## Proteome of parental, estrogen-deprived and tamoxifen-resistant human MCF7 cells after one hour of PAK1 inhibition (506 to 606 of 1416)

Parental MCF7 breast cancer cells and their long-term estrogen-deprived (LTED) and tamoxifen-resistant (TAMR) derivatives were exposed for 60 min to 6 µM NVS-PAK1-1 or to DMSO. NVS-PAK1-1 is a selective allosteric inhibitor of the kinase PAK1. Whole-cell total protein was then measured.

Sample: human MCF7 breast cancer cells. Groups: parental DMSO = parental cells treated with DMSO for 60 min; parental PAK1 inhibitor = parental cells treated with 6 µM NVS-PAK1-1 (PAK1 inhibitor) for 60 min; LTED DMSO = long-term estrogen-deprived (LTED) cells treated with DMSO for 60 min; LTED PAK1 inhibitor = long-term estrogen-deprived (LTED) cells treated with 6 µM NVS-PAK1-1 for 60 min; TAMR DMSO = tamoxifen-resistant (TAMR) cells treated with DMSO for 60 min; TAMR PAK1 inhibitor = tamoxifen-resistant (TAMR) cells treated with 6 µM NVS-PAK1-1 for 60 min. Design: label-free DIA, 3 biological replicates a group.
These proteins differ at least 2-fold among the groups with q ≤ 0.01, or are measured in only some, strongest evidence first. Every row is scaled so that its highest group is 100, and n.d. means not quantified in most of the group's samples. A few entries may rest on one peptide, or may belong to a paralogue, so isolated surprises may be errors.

gene	protein id	name	parental DMSO	parental PAK1 inhibitor	LTED DMSO	LTED PAK1 inhibitor	TAMR DMSO	TAMR PAK1 inhibitor
LHPP	Q9H008	Phospholysine phosphohistidine inorganic pyrophosphate phosphatase	55	60	87	100	36	38
PRSS8	Q16651	Prostasin	64	62	98	100	38	35
BSPRY	Q5W0U4	B box and SPRY domain-containing protein	37	34	100	95	36	39
EMC9	Q9Y3B6	ER membrane protein complex subunit 9	40	40	91	100	35	41
DIP2C	Q9Y2E4	Disco-interacting protein 2 homolog C	42	39	100	92	31	29
SLC44A1	Q8WWI5	Choline transporter-like protein 1	34	36	54	55	95	100
CXXC5	Q7LFL8	CXXC-type zinc finger protein 5	100	82	19	n.d.	n.d.	n.d.
EPS8	Q12929	Epidermal growth factor receptor kinase substrate 8	97	100	76	75	38	42
VAMP7	P51809	Vesicle-associated membrane protein 7	46	48	97	94	100	99
ICE1	Q9Y2F5	Little elongation complex subunit 1	54	49	32	35	100	99
ABCD3	P28288	ATP-binding cassette sub-family D member 3	77	78	97	100	49	47
FASTKD2	Q9NYY8	FAST kinase domain-containing protein 2, mitochondrial	85	84	41	46	100	98
RALB	P11234	Ras-related protein Ral-B	46	46	94	100	51	42
RMND1	Q9NWS8	Required for meiotic nuclear division protein 1 homolog	59	61	100	92	38	37
AIG1	Q9NVV5	Androgen-induced gene 1 protein	24	29	74	79	100	94
AKR1D1	P51857	Aldo-keto reductase family 1 member D1	n.d.	n.d.	22	24	73	100
ATAD2	Q6PL18	ATPase family AAA domain-containing protein 2	94	100	40	44	83	86
RAB24	Q969Q5	Ras-related protein Rab-24	39	36	100	100	60	61
DSP	P15924	Desmoplakin	98	100	45	48	51	57
TBC1D4	O60343	TBC1 domain family member 4	79	83	46	43	97	100
GABARAPL2	P60520	Gamma-aminobutyric acid receptor-associated protein-like 2	90	100	34	40	59	60
Q6ZUT4	Q6ZUT4	Putative uncharacterized protein FLJ43343	100	76	25	26	n.d.	n.d.
RIOK3	O14730	Serine/threonine-protein kinase RIO3	42	32	100	92	40	38
TACC1	O75410	Transforming acidic coiled-coil-containing protein 1	37	38	68	76	96	100
SMC2	O95347	Structural maintenance of chromosomes protein 2	85	81	45	46	95	100
FHOD1	Q9Y613	FH1/FH2 domain-containing protein 1	84	81	100	99	48	46
GTF2I	P78347	General transcription factor II-I	100	100	47	49	94	98
VCPKMT	Q9H867	Protein N-lysine methyltransferase METTL21D	46	44	97	100	42	34
IGF2BP3	O00425	Insulin-like growth factor 2 mRNA-binding protein 3	100	82	29	25	18	24
NME3	Q13232	Nucleoside diphosphate kinase 3	85	85	96	100	47	48
MZT2B	Q6NZ67	Mitotic-spindle organizing protein 2B	100	91	32	81	18	21
ASAH1	Q13510	Acid ceramidase	40	43	95	100	54	55
HMGCL	P35914	Hydroxymethylglutaryl-CoA lyase, mitochondrial	51	51	100	95	40	42
CNNM1	Q9NRU3	Metal transporter CNNM1	37	41	31	32	100	93
ABHD17C	Q6PCB6	Alpha/beta hydrolase domain-containing protein 17C	21	n.d.	100	79	92	98
EMG1	Q92979	Ribosomal RNA small subunit methyltransferase NEP1	56	53	45	41	100	97
DHX32	Q7L7V1	Putative pre-mRNA-splicing factor ATP-dependent RNA helicase DHX32	95	100	41	40	64	67
NAXD	Q8IW45	ATP-dependent (S)-NAD(P)H-hydrate dehydratase	37	39	99	100	46	45
ABCC4	O15439	ATP-binding cassette sub-family C member 4	40	44	61	66	100	100
CBR1	P16152	Carbonyl reductase [NADPH] 1	45	44	100	99	58	62
PPOX	P50336	Protoporphyrinogen oxidase	100	99	35	36	45	43
CHLSN	Q9BRJ6	Protein cholesin	68	69	96	100	43	42
CPD	O75976	Carboxypeptidase D	59	61	39	39	95	100
RIDA	P52758	2-iminobutanoate/2-iminopropanoate deaminase	42	46	69	71	96	100
FADS1	O60427	Acyl-CoA (8-3)-desaturase	46	48	95	100	45	40
TENT4A	Q5XG87	Terminal nucleotidyltransferase 4A	61	61	31	37	100	84
TXNIP	Q9H3M7	Thioredoxin-interacting protein	100	99	52	51	46	47
SLC12A7	Q9Y666	Solute carrier family 12 member 7	53	52	49	52	100	96
ACYP1	P07311	Acylphosphatase-1	39	39	97	100	52	53
DMD	P11532	Dystrophin	91	100	30	9	n.d.	n.d.
REEP5	Q00765	Receptor expression-enhancing protein 5	41	41	81	82	100	92
EFHD1	Q9BUP0	EF-hand domain-containing protein D1	44	52	n.d.	n.d.	86	100
MBOAT2	Q6ZWT7	Membrane-bound glycerophospholipid O-acyltransferase 2	28	29	40	51	100	87
SNX24	Q9Y343	Sorting nexin-24	96	100	53	56	47	44
CIAO3	Q9H6Q4	Cytosolic iron-sulfur assembly component 3	100	99	47	42	70	65
MAGED4	Q96JG8	Melanoma-associated antigen D4	94	100	36	27	47	33
SUGP2	Q8IX01	SURP and G-patch domain-containing protein 2	85	78	46	39	99	100
SLC22A5	O76082	Organic cation/carnitine transporter 2	100	91	34	40	57	48
GPD2	P43304	Glycerol-3-phosphate dehydrogenase, mitochondrial	100	99	47	48	78	80
EPS8L1	Q8TE68	Epidermal growth factor receptor kinase substrate 8-like protein 1	100	100	55	53	41	39
PYROXD2	Q8N2H3	Pyridine nucleotide-disulfide oxidoreductase domain-containing protein 2	98	100	29	33	40	41
TACSTD2	P09758	Tumor-associated calcium signal transducer 2	36	35	35	41	87	100
USP11	P51784	Ubiquitin carboxyl-terminal hydrolase 11	46	49	99	100	42	43
CPE	P16870	Carboxypeptidase E	n.d.	n.d.	10	12	100	62
NIT1	Q86X76	Deaminated glutathione amidase	51	60	96	100	32	36
MAP1S	Q66K74	Microtubule-associated protein 1S	45	45	100	98	90	84
SPTBN1	Q01082	Spectrin beta chain, non-erythrocytic 1	100	100	78	75	42	43
SNX14	Q9Y5W7	Sorting nexin-14	46	48	100	92	38	35
C3	P01024	Complement C3	32	39	35	33	75	100
ENDOD1	O94919	Endonuclease domain-containing 1 protein	100	88	58	53	35	34
N4BP3	O15049	NEDD4-binding protein 3	98	100	46	49	35	39
PRMT6	Q96LA8	Protein arginine N-methyltransferase 6	59	56	100	96	44	44
SLC7A6	Q92536	Y+L amino acid transporter 2	40	45	46	51	100	95
ELAPOR1	Q6UXG2	Endosome/lysosome-associated apoptosis and autophagy regulator 1	100	98	41	40	83	82
NIPSNAP3A	Q9UFN0	Protein NipSnap homolog 3A	44	47	45	44	100	97
HSPA12A	O43301	Heat shock 70 kDa protein 12A	98	100	52	48	21	22
FHIP2A	Q5W0V3	FHF complex subunit HOOK interacting protein 2A	62	61	100	99	44	45
NMD3	Q96D46	60S ribosomal export protein NMD3	39	36	100	94	43	43
NEK3	P51956	Serine/threonine-protein kinase Nek3	100	98	69	73	39	35
GALM	Q96C23	Galactose mutarotase	46	46	100	98	87	88
CDK2AP1/CDK2AP2	O14519	Cyclin-dependent kinase 2-associated protein 1	47	52	93	100	35	30
OSTF1	Q92882	Osteoclast-stimulating factor 1	89	100	55	57	39	43
NPM3	O75607	Nucleoplasmin-3	95	100	44	45	75	80
PES1	O00541	Pescadillo homolog	59	59	99	100	50	49
PALM3	A6NDB9	Paralemmin-3	43	46	100	88	27	30
DUSP11	O75319	RNA/RNP complex-1-interacting phosphatase	100	100	39	46	79	84
NEDD4L	Q96PU5	E3 ubiquitin-protein ligase NEDD4-like	39	40	81	79	98	100
SLC25A14	O95258	Brain mitochondrial carrier protein 1	n.d.	n.d.	34	12	100	80
FMOD	Q06828	Fibromodulin	46	56	28	28	86	100
LAP3	P28838	Cytosol aminopeptidase	75	75	99	100	48	50
GALNS	P34059	N-acetylgalactosamine-6-sulfatase	97	100	38	40	70	69
MPDU1	O75352	Mannose-P-dolichol utilization defect 1 protein	96	100	44	43	68	70
NRAS	P01111	GTPase NRas	42	43	94	100	51	53
SLC9A7	Q96T83	Sodium/hydrogen exchanger 7	39	32	100	87	36	39
VPS13A	Q96RL7	Intermembrane lipid transfer protein VPS13A	95	98	49	54	100	100
TMLHE	Q9NVH6	Trimethyllysine dioxygenase, mitochondrial	40	40	84	84	100	97
WWOX	Q9NZC7	WW domain-containing oxidoreductase	74	68	40	36	100	90
CPN1	P15169	Carboxypeptidase N catalytic chain	23	35	40	40	75	100
CAP2	P40123	Adenylyl cyclase-associated protein 2	95	100	91	93	37	34
SFXN3	Q9BWM7	Sideroflexin-3	98	100	39	37	11	59
IVNS1ABP	Q9Y6Y0	Influenza virus NS1A-binding protein	71	68	37	41	100	94